## Proteins of fascicles and interfascicular matrix in human Achilles and anterior tibialis tendons from middle-aged and old donors

Tendons are built from collagen-rich fascicles bound together by a looser, more cellular interfascicular matrix (IFM). The Achilles tendon stores and returns elastic energy during locomotion, whereas the anterior tibialis tendon mainly positions the foot. Each region was cut from thin sections of paired tendons by laser capture microdissection, from middle-aged and old donors, and identified by label-free LC-MS/MS with spectral counting.

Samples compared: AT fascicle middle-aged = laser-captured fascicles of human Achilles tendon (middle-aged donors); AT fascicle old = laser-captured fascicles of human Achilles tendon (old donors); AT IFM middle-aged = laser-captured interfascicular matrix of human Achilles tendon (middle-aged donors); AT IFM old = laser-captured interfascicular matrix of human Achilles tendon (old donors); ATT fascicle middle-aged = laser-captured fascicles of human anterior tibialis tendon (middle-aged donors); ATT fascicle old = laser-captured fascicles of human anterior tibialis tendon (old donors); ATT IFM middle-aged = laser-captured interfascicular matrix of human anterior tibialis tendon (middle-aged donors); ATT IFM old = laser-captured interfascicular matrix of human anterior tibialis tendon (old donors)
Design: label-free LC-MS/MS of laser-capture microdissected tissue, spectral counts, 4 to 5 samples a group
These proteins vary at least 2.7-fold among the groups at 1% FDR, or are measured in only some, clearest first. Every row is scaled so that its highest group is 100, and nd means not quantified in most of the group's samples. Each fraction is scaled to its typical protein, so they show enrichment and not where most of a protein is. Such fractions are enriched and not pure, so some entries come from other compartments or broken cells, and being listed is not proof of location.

symbol,name,AT fascicle middle-aged,AT fascicle old,AT IFM middle-aged,AT IFM old,ATT fascicle middle-aged,ATT fascicle old,ATT IFM middle-aged,ATT IFM old
ANXA2,Annexin A2,16,12,88,78,23,24,100,76
COL12A1,Collagen alpha-1(XII) chain,50,49,12,24,100,75,6,16
LMNA,Prelamin-A/C,9,nd,100,92,nd,nd,96,81
VIM,Vimentin,42,18,100,88,33,10,71,91
FBN1,Fibrillin-1,13,12,54,65,20,22,100,46
ACTB,"Actin, cytoplasmic 1",24,21,78,85,44,30,89,100
FMOD,Fibromodulin,77,47,32,36,100,68,25,28
COL6A2,Collagen alpha-2(VI) chain,84,39,70,100,26,40,75,89
BGN,Biglycan,52,89,31,32,78,100,28,32
COL6A1,Collagen alpha-1(VI) chain,48,35,73,100,35,31,81,81

Cell-associated proteins such as annexin A2, vimentin, cytoplasmic actin and prelamin-A/C, together with fibrillin-1, are highest in the IFM samples of both tendons, which fits the IFM being the more cellular compartment. Prelamin-A/C was not detected in fascicles from old donors. Fibromodulin, biglycan and collagen XII are highest in the fascicle samples instead. The laser-captured areas are very small, so only a small set of abundant proteins was quantified.